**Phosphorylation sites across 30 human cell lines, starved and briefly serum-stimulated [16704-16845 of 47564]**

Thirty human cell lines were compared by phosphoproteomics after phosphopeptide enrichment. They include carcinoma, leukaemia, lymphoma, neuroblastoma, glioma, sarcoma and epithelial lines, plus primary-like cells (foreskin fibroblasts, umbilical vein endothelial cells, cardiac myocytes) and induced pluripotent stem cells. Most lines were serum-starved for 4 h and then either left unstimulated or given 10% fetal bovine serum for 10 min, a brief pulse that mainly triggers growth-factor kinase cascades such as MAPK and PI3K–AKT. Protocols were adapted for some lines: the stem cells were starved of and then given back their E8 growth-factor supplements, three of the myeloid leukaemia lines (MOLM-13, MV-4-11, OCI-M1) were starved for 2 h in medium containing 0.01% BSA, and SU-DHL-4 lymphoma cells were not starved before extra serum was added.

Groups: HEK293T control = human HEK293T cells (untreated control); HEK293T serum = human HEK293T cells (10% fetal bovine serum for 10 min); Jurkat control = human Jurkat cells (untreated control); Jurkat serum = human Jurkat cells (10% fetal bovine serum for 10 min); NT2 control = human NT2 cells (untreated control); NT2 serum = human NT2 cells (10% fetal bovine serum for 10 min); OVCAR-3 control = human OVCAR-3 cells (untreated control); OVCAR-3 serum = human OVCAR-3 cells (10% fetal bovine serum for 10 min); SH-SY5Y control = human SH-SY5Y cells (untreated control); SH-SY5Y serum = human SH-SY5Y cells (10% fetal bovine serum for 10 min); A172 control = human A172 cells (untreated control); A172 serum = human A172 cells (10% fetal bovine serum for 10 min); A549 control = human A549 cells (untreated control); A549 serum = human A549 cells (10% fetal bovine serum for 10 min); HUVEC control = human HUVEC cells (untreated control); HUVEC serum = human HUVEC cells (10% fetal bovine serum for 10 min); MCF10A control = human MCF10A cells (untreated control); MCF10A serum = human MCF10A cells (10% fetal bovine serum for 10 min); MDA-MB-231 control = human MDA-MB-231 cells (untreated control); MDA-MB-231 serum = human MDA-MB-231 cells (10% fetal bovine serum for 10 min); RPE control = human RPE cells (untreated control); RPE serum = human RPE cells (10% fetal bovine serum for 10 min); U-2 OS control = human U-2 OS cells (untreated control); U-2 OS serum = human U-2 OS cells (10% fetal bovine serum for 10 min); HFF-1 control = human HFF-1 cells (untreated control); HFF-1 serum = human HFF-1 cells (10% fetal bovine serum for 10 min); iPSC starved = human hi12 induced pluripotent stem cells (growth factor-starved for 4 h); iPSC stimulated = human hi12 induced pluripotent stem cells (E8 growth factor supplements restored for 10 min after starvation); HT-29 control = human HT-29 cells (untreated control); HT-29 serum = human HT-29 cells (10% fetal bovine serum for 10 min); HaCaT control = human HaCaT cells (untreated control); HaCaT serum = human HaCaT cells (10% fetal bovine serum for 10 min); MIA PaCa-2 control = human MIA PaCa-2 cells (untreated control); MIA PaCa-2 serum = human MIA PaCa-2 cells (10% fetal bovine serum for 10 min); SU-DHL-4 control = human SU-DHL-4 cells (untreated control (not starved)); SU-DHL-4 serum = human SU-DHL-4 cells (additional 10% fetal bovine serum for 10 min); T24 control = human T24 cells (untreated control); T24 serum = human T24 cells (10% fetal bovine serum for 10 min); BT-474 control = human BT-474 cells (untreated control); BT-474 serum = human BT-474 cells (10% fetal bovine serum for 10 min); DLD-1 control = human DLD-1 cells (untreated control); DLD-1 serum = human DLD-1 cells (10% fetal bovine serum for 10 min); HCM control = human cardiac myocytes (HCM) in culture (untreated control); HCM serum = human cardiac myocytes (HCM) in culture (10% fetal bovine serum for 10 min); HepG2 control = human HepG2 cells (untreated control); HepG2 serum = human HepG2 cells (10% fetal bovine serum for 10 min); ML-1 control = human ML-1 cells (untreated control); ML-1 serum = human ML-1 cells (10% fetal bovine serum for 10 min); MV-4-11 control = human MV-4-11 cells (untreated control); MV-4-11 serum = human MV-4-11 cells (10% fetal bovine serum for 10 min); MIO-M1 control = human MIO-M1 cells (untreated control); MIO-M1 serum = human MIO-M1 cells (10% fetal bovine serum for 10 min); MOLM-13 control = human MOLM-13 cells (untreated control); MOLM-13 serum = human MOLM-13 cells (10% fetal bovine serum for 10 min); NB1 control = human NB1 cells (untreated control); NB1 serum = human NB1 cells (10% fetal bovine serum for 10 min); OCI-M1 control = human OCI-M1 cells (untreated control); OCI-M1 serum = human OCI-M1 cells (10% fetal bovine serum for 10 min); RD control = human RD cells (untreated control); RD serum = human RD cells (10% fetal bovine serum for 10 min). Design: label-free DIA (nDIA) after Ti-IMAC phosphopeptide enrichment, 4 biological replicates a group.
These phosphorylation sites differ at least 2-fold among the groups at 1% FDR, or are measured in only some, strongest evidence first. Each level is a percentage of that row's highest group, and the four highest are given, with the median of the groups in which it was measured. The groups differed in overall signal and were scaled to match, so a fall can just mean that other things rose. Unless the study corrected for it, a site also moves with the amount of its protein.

Symbol	Residue	Protein id	Name	Levels
ABCC4	T646	O15439	ATP-binding cassette sub-family C member 4	HFF-1 serum (100), A549 serum (89), A549 control (86), HFF-1 control (84), median of 60 (23)
CHD1	S1040	O14646	Chromodomain-helicase-DNA-binding protein 1	Jurkat serum (100), OCI-M1 serum (82), OCI-M1 control (64), iPSC stimulated (54), median of 34 (8)
MZF1	S177	P28698	Myeloid zinc finger 1	HT-29 control (100), HT-29 serum (97), MCF10A control (40), MCF10A serum (31), median of 58 (9)
RIF1	S1008	Q5UIP0	Telomere-associated protein RIF1	MOLM-13 serum (100), MOLM-13 control (91), SU-DHL-4 control (90), iPSC starved (64), median of 42 (18)
AHDC1	S1399	Q5TGY3	Transcription factor Gibbin	ML-1 serum (100), RPE serum (94), SU-DHL-4 control (84), HT-29 serum (81), median of 56 (30)
SASH1	S407	O94885	SAM and SH3 domain-containing protein 1	HFF-1 control (100), HFF-1 serum (96), HCM control (88), HCM serum (77), median of 54 (18)
GAS2L1	Y351	Q99501	GAS2-like protein 1	HUVEC control (100), HFF-1 control (58), HFF-1 serum (57), HCM serum (36), median of 40 (10)
ITGB5	T786	P18084	Integrin beta-5	HCM serum (100), HCM control (99), ML-1 serum (28), ML-1 control (25), median of 22 (4)
AHNAK2	S2965	Q8IVF2	Protein AHNAK2	HCM control (100), HCM serum (31), HaCaT control (22), RPE control (15), median of 26 (5)
CDC73	S178	Q6P1J9	Parafibromin	OCI-M1 control (100), Jurkat control (87), OCI-M1 serum (81), iPSC starved (62), median of 20 (27)
SON	S1556	P18583	Protein SON	NT2 serum (100), MCF10A serum (90), RPE serum (86), HepG2 serum (84), median of 60 (50)
INPP5D	Y915	Q92835	Phosphatidylinositol 3,4,5-trisphosphate 5-phosphatase 1	MV-4-11 control (100), MV-4-11 serum (92), MOLM-13 control (35), MOLM-13 serum (17), median of 10 (5)
AMFR	S516	Q9UKV5	E3 ubiquitin-protein ligase AMFR	HepG2 control (100), HepG2 serum (92), DLD-1 serum (43), BT-474 serum (35), median of 18 (12)
WDR90	S1046	Q96KV7	WD repeat-containing protein 90	SU-DHL-4 control (100), HT-29 serum (39), Jurkat control (30), SU-DHL-4 serum (28), median of 20 (8)
FARP1	S1004	Q9Y4F1	FERM, ARHGEF and pleckstrin domain-containing protein 1	HepG2 serum (100), HepG2 control (79), HFF-1 control (39), HFF-1 serum (28), median of 22 (5)
ARID4A	S864	P29374	AT-rich interactive domain-containing protein 4A	SU-DHL-4 control (100), SU-DHL-4 serum (89), MOLM-13 control (40), MV-4-11 control (40), median of 58 (20)
CTU2	S419	Q2VPK5	Cytoplasmic tRNA 2-thiolation protein 2	HUVEC control (100), HUVEC serum (87), HT-29 serum (53), HT-29 control (46), median of 50 (17)
HDAC4	S584	P56524	Histone deacetylase 4	Jurkat control (100), MDA-MB-231 serum (57), Jurkat serum (42), NB1 serum (14), median of 12 (10)
AXIN1	S493	O15169	Axin-1	HT-29 serum (100), HT-29 control (98), HEK293T control (62), Jurkat control (62), median of 60 (20)
DOCK5	S1802	Q9H7D0	Dedicator of cytokinesis protein 5	HFF-1 serum (100), MCF10A control (94), MCF10A serum (74), HCM serum (72), median of 48 (18)
RB1	Y606	P06400	Retinoblastoma-associated protein	Jurkat control (100), Jurkat serum (83), SH-SY5Y control (69), OVCAR-3 control (59), median of 50 (8)
PLEKHG1	S998	Q9ULL1	Pleckstrin homology domain-containing family G member 1	OVCAR-3 control (100), HT-29 control (70), OVCAR-3 serum (51), HT-29 serum (42), median of 28 (7)
EIF2B5	S411	Q13144	Translation initiation factor eIF2B subunit epsilon	SH-SY5Y serum (100), A172 serum (63), SH-SY5Y control (6), A172 control (2), median of 6 (2)
RALGPS1	T331	Q5JS13	Ras-specific guanine nucleotide-releasing factor RalGPS1	BT-474 control (100), HT-29 control (78), BT-474 serum (72), HT-29 serum (45), median of 10 (4)
RBSN	S578	Q9H1K0	Rabenosyn-5	NB1 control (100), NB1 serum (83), SH-SY5Y control (42), SH-SY5Y serum (40), median of 38 (18)
IMMT	S388	Q16891	MICOS complex subunit MIC60	MIA PaCa-2 control (100), SU-DHL-4 control (98), HepG2 control (92), SU-DHL-4 serum (89), median of 24 (22)
VPS13B	S999 and/or S1002	Q7Z7G8	Intermembrane lipid transfer protein VPS13B	HCM control (100), HCM serum (98), MCF10A control (76), A172 control (76), median of 60 (31)
PAICS	S412	P22234	Bifunctional phosphoribosylaminoimidazole carboxylase/phosphoribosylaminoimidazole succinocarboxamide synthetase	SU-DHL-4 serum (100), iPSC starved (97), SU-DHL-4 control (91), HEK293T serum (71), median of 50 (33)
BORCS8	S118	Q96FH0	BLOC-1-related complex subunit 8	HCM serum (100), HFF-1 serum (84), MDA-MB-231 serum (63), MCF10A control (53), median of 22 (13)
FAM193A	S383	P78312	Protein FAM193A	NT2 control (100), NT2 serum (71), SH-SY5Y control (68), HEK293T control (52), median of 34 (9)
LUC7L2	S18	Q9Y383	Putative RNA-binding protein Luc7-like 2	SU-DHL-4 control (100), SU-DHL-4 serum (79), HEK293T serum (66), SH-SY5Y serum (56), median of 60 (17)
PLEKHG5	S168	O94827	Pleckstrin homology domain-containing family G member 5	HCM control (100), HUVEC serum (91), HUVEC control (87), HCM serum (82), median of 40 (11)
CEP250	S2322	Q9BV73	Centrosome-associated protein CEP250	Jurkat control (100), SU-DHL-4 control (100), HCM control (99), SU-DHL-4 serum (98), median of 54 (21)
FOSL2	S194	P15408	Fos-related antigen 2	U-2 OS control (100), MCF10A control (85), U-2 OS serum (84), MCF10A serum (72), median of 44 (25)
MAP1B	S2072	P46821	Microtubule-associated protein 1B	SH-SY5Y control (100), NB1 control (74), NT2 control (72), SH-SY5Y serum (71), median of 24 (19)
FIP1L1	S259	Q6UN15	Pre-mRNA 3'-end-processing factor FIP1	HEK293T serum (100), HEK293T control (100), iPSC starved (73), T24 control (73), median of 60 (36)
ANXA2	S164	P07355	Annexin A2	A549 serum (100), A549 control (99), MCF10A control (87), HFF-1 control (86), median of 36 (27)
LEMD3	S144	Q9Y2U8	Inner nuclear membrane protein Man1	DLD-1 serum (100), HUVEC serum (98), DLD-1 control (93), iPSC stimulated (91), median of 60 (51)
SENP3	S212	Q9H4L4	Sentrin-specific protease 3	A549 control (100), A549 serum (91), RPE control (87), SU-DHL-4 serum (85), median of 60 (47)
ATF7	S188	P17544	Cyclic AMP-dependent transcription factor ATF-7	MCF10A serum (100), MCF10A control (84), HepG2 control (59), HUVEC control (50), median of 54 (31)
IGSF9	S809	Q9P2J2	Protein turtle homolog A	MCF10A control (100), OVCAR-3 control (89), BT-474 control (85), BT-474 serum (83), median of 26 (35)
CCT2	S3	P78371	T-complex protein 1 subunit beta	RPE control (100), HT-29 control (100), iPSC starved (97), MCF10A control (95), median of 60 (42)
ARHGAP5	S951	Q13017	Rho GTPase-activating protein 5	MDA-MB-231 serum (100), MDA-MB-231 control (85), HEK293T serum (66), DLD-1 serum (66), median of 36 (25)
JPH1	S157	Q9HDC5	Junctophilin-1	iPSC starved (100), iPSC stimulated (82), Jurkat serum (63), Jurkat control (53), median of 28 (7)
NFATC2	Y813	Q13469	Nuclear factor of activated T-cells, cytoplasmic 2	MOLM-13 serum (100), OCI-M1 serum (84), Jurkat serum (79), MOLM-13 control (68), median of 20 (24)
ZXDC	T172	Q2QGD7	Zinc finger protein ZXDC	BT-474 control (100), BT-474 serum (91), NT2 serum (81), NT2 control (79), median of 22 (14)
CCNK	S340	O75909	Cyclin-K	SU-DHL-4 control (100), SU-DHL-4 serum (89), HT-29 control (88), HT-29 serum (85), median of 60 (12)
NAPA	S195	P54920	Alpha-soluble NSF attachment protein	HUVEC serum (100), HUVEC control (94), MV-4-11 serum (75), OCI-M1 control (64), median of 60 (21)
GOLGA2	S953	Q08379	Golgin subfamily A member 2	HepG2 serum (100), HepG2 control (92), OCI-M1 control (88), BT-474 control (81), median of 54 (32)
ENTREP3	S389	P81408	Protein ENTREP3	RPE control (100), A172 control (97), A172 serum (96), NB1 control (95), median of 46 (23)
C1orf226	S258	A1L170	Uncharacterized protein C1orf226	DLD-1 serum (100), BT-474 serum (92), DLD-1 control (81), BT-474 control (80), median of 18 (25)
DOCK10	T196	Q96BY6	Dedicator of cytokinesis protein 10	HCM serum (100), HFF-1 serum (74), RD serum (73), RD control (67), median of 32 (13)
ATAT1	S276	Q5SQI0	Alpha-tubulin N-acetyltransferase 1	SU-DHL-4 control (100), SU-DHL-4 serum (91), SH-SY5Y control (73), Jurkat control (61), median of 18 (15)
SRRM2	S1387	Q9UQ35	Serine/arginine repetitive matrix protein 2	SU-DHL-4 serum (100), SU-DHL-4 control (98), NT2 control (98), MIA PaCa-2 serum (83), median of 60 (23)
KMT2A	T337	Q03164	Histone-lysine N-methyltransferase 2A	HaCaT control (100), HT-29 serum (89), HaCaT serum (87), T24 control (79), median of 20 (53)
CCDC93	S305	Q567U6	Coiled-coil domain-containing protein 93	T24 serum (100), SU-DHL-4 serum (80), OVCAR-3 control (75), SU-DHL-4 control (62), median of 18 (31)
NFIL3	S301	Q16649	Nuclear factor interleukin-3-regulated protein	HepG2 serum (100), MV-4-11 serum (99), MV-4-11 control (97), MOLM-13 serum (94), median of 60 (11)
MED13L	S923	Q71F56	Mediator of RNA polymerase II transcription subunit 13-like	A549 control (100), A549 serum (96), MV-4-11 serum (88), MV-4-11 control (84), median of 60 (36)
MKI67	S2344	P46013	Proliferation marker protein Ki-67	HaCaT serum (100), HaCaT control (97), U-2 OS serum (94), SU-DHL-4 control (89), median of 56 (38)
NOSIP	T168	Q9Y314	Nitric oxide synthase-interacting protein	OCI-M1 serum (100), OCI-M1 control (97), iPSC starved (87), iPSC stimulated (86), median of 52 (25)
ATP7B	S1401	P35670	Copper-transporting ATPase 2	HepG2 serum (100), HepG2 control (93), BT-474 serum (41), BT-474 control (38), median of 18 (17)
SLC1A5	S539	Q15758	Neutral amino acid transporter B(0)	OVCAR-3 control (100), HepG2 control (97), HepG2 serum (86), OVCAR-3 serum (82), median of 60 (29)
PHACTR4	S628	Q8IZ21	Phosphatase and actin regulator 4	ML-1 serum (100), MIO-M1 serum (98), A549 serum (73), U-2 OS serum (70), median of 60 (29)
PSME4	S1746	Q14997	Proteasome activator complex subunit 4	DLD-1 serum (100), OVCAR-3 serum (88), HepG2 serum (61), MCF10A serum (52), median of 38 (12)
TOM1L1	S323	O75674	TOM1-like protein 1	BT-474 serum (100), BT-474 control (91), DLD-1 control (65), A549 serum (63), median of 54 (18)
RAI1	S683	Q7Z5J4	Retinoic acid-induced protein 1	NB1 control (100), NB1 serum (81), MV-4-11 serum (67), BT-474 control (65), median of 52 (16)
OSBPL6	S190	Q9BZF3	Oxysterol-binding protein-related protein 6	NB1 control (100), MCF10A control (90), RD serum (82), RD control (71), median of 32 (19)
CHD5	S1631	Q8TDI0	Chromodomain-helicase-DNA-binding protein 5	MIA PaCa-2 control (100), MIA PaCa-2 serum (99), NB1 control (22), NB1 serum (17), median of 12 (12)
NRSN2	S184	Q9GZP1	Neurensin-2	NB1 serum (100), NB1 control (84), OVCAR-3 serum (33), T24 serum (29), median of 26 (6)
PIP5K1A	S475	Q99755	Phosphatidylinositol 4-phosphate 5-kinase type-1 alpha	HEK293T serum (100), ML-1 serum (87), Jurkat serum (82), Jurkat control (80), median of 44 (16)
TGOLN2	S298	O43493	Trans-Golgi network integral membrane protein 2	MDA-MB-231 serum (100), RPE serum (100), RPE control (83), MDA-MB-231 control (81), median of 44 (18)
FUBP3	S439	Q96I24	Far upstream element-binding protein 3	MCF10A control (100), HaCaT control (100), MDA-MB-231 control (89), U-2 OS serum (83), median of 58 (24)
DOT1L	S297	Q8TEK3	Histone-lysine N-methyltransferase, H3 lysine-79 specific	HepG2 serum (100), MOLM-13 serum (100), DLD-1 serum (97), MOLM-13 control (95), median of 56 (26)
PDLIM2	S87	Q96JY6	PDZ and LIM domain protein 2	U-2 OS control (100), U-2 OS serum (95), MCF10A control (71), A172 control (64), median of 24 (31)
WWC3	S1081	Q9ULE0	Protein WWC3	HUVEC serum (100), HUVEC control (87), ML-1 serum (65), ML-1 control (55), median of 36 (24)
PLEKHA6	S336	Q9Y2H5	Pleckstrin homology domain-containing family A member 6	MCF10A serum (100), SH-SY5Y serum (50), HT-29 serum (44), BT-474 serum (42), median of 24 (13)
SRPK2	S608	P78362	SRSF protein kinase 2	A172 serum (100), A172 control (44), RD serum (22), MIA PaCa-2 control (21), median of 32 (5)
SYNE1	S8250	Q8NF91	Nesprin-1	BT-474 serum (100), RPE serum (92), NB1 serum (91), HCM serum (79), median of 18 (41)
MAP7D1	S28	Q3KQU3	MAP7 domain-containing protein 1	A172 control (100), A172 serum (88), MIO-M1 control (74), MIO-M1 serum (55), median of 28 (10)
SPECC1	S912	Q5M775	Cytospin-B	RPE control (100), RPE serum (87), A549 control (49), A172 control (47), median of 32 (12)
NCK1	S85	P16333	SH2/SH3 adapter protein NCK1	MCF10A serum (100), HFF-1 serum (100), MCF10A control (95), MIO-M1 serum (60), median of 60 (19)
MKI67	S2505	P46013	Proliferation marker protein Ki-67	HaCaT control (100), HaCaT serum (68), OVCAR-3 control (40), T24 control (39), median of 44 (10)
BRMS1L	S66	Q5PSV4	Breast cancer metastasis-suppressor 1-like protein	HepG2 control (100), HepG2 serum (99), SH-SY5Y serum (47), iPSC stimulated (25), median of 32 (12)
NCOA5	S29	Q9HCD5	Nuclear receptor coactivator 5	SU-DHL-4 control (100), SU-DHL-4 serum (94), HaCaT control (56), HEK293T control (46), median of 32 (6)
CIZ1	S350	Q9ULV3	Cip1-interacting zinc finger protein	HEK293T control (100), HEK293T serum (85), Jurkat control (78), DLD-1 serum (75), median of 58 (35)
SYK	T384	P43405	Tyrosine-protein kinase SYK	SU-DHL-4 control (100), SU-DHL-4 serum (72), MV-4-11 control (41), MV-4-11 serum (39), median of 10 (9)
KIF3C	S766	O14782	Kinesin-like protein KIF3C	A549 control (100), SH-SY5Y control (78), RPE control (76), A172 control (75), median of 32 (31)
PHLDB2	S200	Q86SQ0	Pleckstrin homology-like domain family B member 2	RD control (100), RD serum (85), T24 control (79), T24 serum (58), median of 20 (27)
DSP	S1708	P15924	Desmoplakin	HepG2 serum (100), HepG2 control (96), MCF10A serum (89), MCF10A control (86), median of 16 (8)
SIRT6	S303	Q8N6T7	NAD-dependent protein deacylase sirtuin-6	MIA PaCa-2 control (100), SU-DHL-4 control (96), MIA PaCa-2 serum (90), HaCaT control (79), median of 28 (24)
RANBP3	S328	Q9H6Z4	Ran-binding protein 3	HUVEC serum (100), MCF10A control (94), MCF10A serum (93), HUVEC control (81), median of 48 (21)
MRPL43	S93	Q8N983	Large ribosomal subunit protein mL43	NT2 control (100), NT2 serum (98), HaCaT serum (91), HaCaT control (85), median of 48 (27)
TPD52L2	S145	O43399	Tumor protein D54	HCM control (100), HCM serum (61), HepG2 control (52), HepG2 serum (45), median of 24 (21)
PCNP	T66	Q8WW12	PEST proteolytic signal-containing nuclear protein	MIO-M1 serum (100), MIO-M1 control (100), NT2 control (64), iPSC stimulated (52), median of 42 (19)
TBRG4	T65	Q969Z0	FAST kinase domain-containing protein 4	HaCaT control (100), HaCaT serum (99), MIA PaCa-2 serum (99), MIA PaCa-2 control (85), median of 30 (8)
NET1	S539	Q7Z628	Neuroepithelial cell-transforming gene 1 protein	HEK293T serum (100), HaCaT serum (92), MIA PaCa-2 serum (84), DLD-1 serum (83), median of 18 (47)
MEF2D	S251	Q14814	Myocyte-specific enhancer factor 2D	NB1 control (100), MCF10A control (75), NB1 serum (75), MV-4-11 serum (65), median of 60 (20)
PRDM2	T1529	Q13029	PR domain zinc finger protein 2	OCI-M1 control (100), OCI-M1 serum (76), DLD-1 control (65), DLD-1 serum (54), median of 24 (22)
ARHGDIB	S145	P52566	Rho GDP-dissociation inhibitor 2	Jurkat serum (100), MOLM-13 control (82), SU-DHL-4 serum (80), MOLM-13 serum (77), median of 18 (29)
ZEB1	S704	P37275	Zinc finger E-box-binding homeobox 1	HUVEC control (100), HUVEC serum (95), Jurkat control (80), Jurkat serum (71), median of 30 (32)
POF1B	Y84	Q8WVV4	Protein POF1B	HaCaT serum (100), HaCaT control (86), HT-29 serum (61), HT-29 control (60), median of 16 (1)
NEURL4	S502	Q96JN8	Neuralized-like protein 4	A172 serum (100), A172 control (96), MIA PaCa-2 serum (68), iPSC stimulated (65), median of 60 (23)
ASH1L	T2339	Q9NR48	Histone-lysine N-methyltransferase ASH1L	NB1 serum (100), MCF10A control (82), NB1 control (73), U-2 OS serum (72), median of 50 (17)
BOD1L1	S2964	Q8NFC6	Biorientation of chromosomes in cell division protein 1-like 1	SU-DHL-4 serum (100), Jurkat control (65), MIA PaCa-2 serum (30), Jurkat serum (30), median of 44 (5)
CTNNA1	T658	P35221	Catenin alpha-1	HaCaT control (100), BT-474 serum (73), BT-474 control (73), MCF10A control (62), median of 28 (26)
RCOR1	S460	Q9UKL0	REST corepressor 1	HaCaT control (100), BT-474 serum (84), HaCaT serum (79), MV-4-11 control (78), median of 60 (30)
MAP4K4	S523	O95819	Mitogen-activated protein kinase kinase kinase kinase 4	HCM control (100), RD control (71), RD serum (70), MIO-M1 control (52), median of 36 (7)
SYNRG	S557	Q9UMZ2	Synergin gamma	BT-474 serum (100), Jurkat serum (98), BT-474 control (76), DLD-1 serum (60), median of 52 (17)
AHNAK2	S3295	Q8IVF2	Protein AHNAK2	HCM control (100), HCM serum (31), HaCaT control (22), RPE control (15), median of 26 (5)
FANCM	S1437	Q8IYD8	Fanconi anemia group M protein	HEK293T control (100), NT2 control (73), T24 serum (68), T24 control (66), median of 20 (29)
HPS5	S695	Q9UPZ3	BLOC-2 complex member HPS5	SU-DHL-4 serum (100), SU-DHL-4 control (98), HaCaT control (41), T24 serum (39), median of 20 (7)
CCDC22	S259	O60826	Coiled-coil domain-containing protein 22	HFF-1 control (100), HUVEC control (96), HFF-1 serum (84), RPE control (77), median of 48 (20)
OFD1	S63	O75665	Centriole and centriolar satellite protein OFD1	MV-4-11 serum (100), MV-4-11 control (95), MOLM-13 control (92), MOLM-13 serum (88), median of 58 (37)
ZNF609	T381	O15014	Zinc finger protein 609	SU-DHL-4 control (100), SU-DHL-4 serum (80), OCI-M1 control (47), MIO-M1 control (47), median of 60 (20)
COL17A1	S118	Q9UMD9	Collagen alpha-1(XVII) chain	MCF10A control (100), MCF10A serum (86), HaCaT serum (15), HaCaT control (11), median of 6 (11)
MAPKAPK2	T25	P49137	MAP kinase-activated protein kinase 2	MCF10A serum (100), HCM serum (84), HUVEC serum (45), ML-1 serum (33), median of 16 (4)
STX16	S35	O14662	Syntaxin-16	NB1 serum (100), NB1 control (95), T24 control (55), A172 serum (52), median of 58 (19)
MAST4	S1523	O15021	Microtubule-associated serine/threonine-protein kinase 4	MCF10A serum (100), MCF10A control (97), HaCaT control (63), HaCaT serum (45), median of 12 (2)
BCORL1	T1461	Q5H9F3	BCL-6 corepressor-like protein 1	OCI-M1 control (100), OCI-M1 serum (81), SH-SY5Y serum (79), SH-SY5Y control (75), median of 38 (19)
RREB1	S1167	Q92766	Ras-responsive element-binding protein 1	BT-474 serum (100), MCF10A serum (98), MCF10A control (95), BT-474 control (91), median of 58 (22)
GLI2	S867	P10070	Zinc finger protein GLI2	U-2 OS serum (100), MIO-M1 serum (67), U-2 OS control (67), NB1 serum (64), median of 22 (13)
SMG1	S34	Q96Q15	Serine/threonine-protein kinase SMG1	NT2 control (100), HaCaT serum (88), HT-29 control (86), HaCaT control (80), median of 16 (59)
RBBP6	T1468	Q7Z6E9	E3 ubiquitin-protein ligase RBBP6	SU-DHL-4 control (100), SU-DHL-4 serum (95), HaCaT serum (47), HT-29 serum (39), median of 28 (6)
PAXIP1	S332	Q6ZW49	PAX-interacting protein 1	SH-SY5Y control (100), SH-SY5Y serum (94), BT-474 serum (92), BT-474 control (92), median of 50 (39)
SPEN	S2493	Q96T58	Msx2-interacting protein	HEK293T control (100), HEK293T serum (72), MV-4-11 serum (64), MV-4-11 control (60), median of 60 (24)
SHKBP1	S144	Q8TBC3	SH3KBP1-binding protein 1	MOLM-13 serum (100), MIO-M1 serum (97), MOLM-13 control (91), HUVEC control (89), median of 60 (22)
AKAP13	T1149	Q12802	A-kinase anchor protein 13	A172 control (100), HUVEC serum (88), A172 serum (73), MCF10A serum (63), median of 40 (14)
OARD1	S88	Q9Y530	ADP-ribose glycohydrolase OARD1	SU-DHL-4 serum (100), SU-DHL-4 control (83), MOLM-13 serum (67), MOLM-13 control (63), median of 18 (20)
RSL1D1	S92	O76021	Ribosomal L1 domain-containing protein 1	HepG2 serum (100), HepG2 control (92), Jurkat serum (70), Jurkat control (68), median of 58 (13)
HMGCS1	S293	Q01581	Hydroxymethylglutaryl-CoA synthase, cytoplasmic	Jurkat serum (100), Jurkat control (87), OCI-M1 serum (64), HepG2 serum (56), median of 24 (21)
DPYSL3	S551	Q14195	Dihydropyrimidinase-related protein 3	iPSC stimulated (100), iPSC starved (97), A172 serum (97), NT2 control (93), median of 28 (28)
DLG5	S1305	Q8TDM6	Disks large homolog 5	MCF10A serum (100), RPE serum (88), ML-1 serum (62), MCF10A control (59), median of 16 (20)
TPD52L2	S96	O43399	Tumor protein D54	HFF-1 serum (100), HCM serum (69), HFF-1 control (58), T24 serum (51), median of 60 (16)
DNAJA1	S335	P31689	DnaJ homolog subfamily A member 1	A549 control (100), A549 serum (90), Jurkat control (87), HEK293T serum (83), median of 60 (37)
PRKDC	T3299	P78527	DNA-dependent protein kinase catalytic subunit	ML-1 control (100), ML-1 serum (88), SU-DHL-4 control (68), SU-DHL-4 serum (63), median of 36 (9)
WIZ	S1006	O95785	Protein Wiz	BT-474 control (100), SH-SY5Y control (99), BT-474 serum (99), SH-SY5Y serum (91), median of 60 (37)
PDZD4	S490	Q76G19	PDZ domain-containing protein 4	NB1 control (100), NB1 serum (87), iPSC stimulated (72), iPSC starved (62), median of 10 (35)
VPS53	S377	Q5VIR6	Vacuolar protein sorting-associated protein 53 homolog	A172 serum (100), U-2 OS serum (66), Jurkat serum (62), A172 control (53), median of 24 (9)
ALKBH5	S374	Q6P6C2	RNA demethylase ALKBH5	SU-DHL-4 serum (100), SU-DHL-4 control (56), OVCAR-3 serum (30), OVCAR-3 control (27), median of 20 (13)
ATXN2	T580	Q99700	Ataxin-2	HFF-1 control (100), MIA PaCa-2 control (100), MIO-M1 control (88), HT-29 control (88), median of 60 (30)
FKBP4	S229	Q02790	Peptidyl-prolyl cis-trans isomerase FKBP4	NT2 control (100), SU-DHL-4 control (95), NT2 serum (82), SU-DHL-4 serum (74), median of 58 (11)
KLHL22	T605	Q53GT1	Kelch-like protein 22	RPE control (100), RPE serum (87), ML-1 control (74), HFF-1 control (71), median of 60 (23)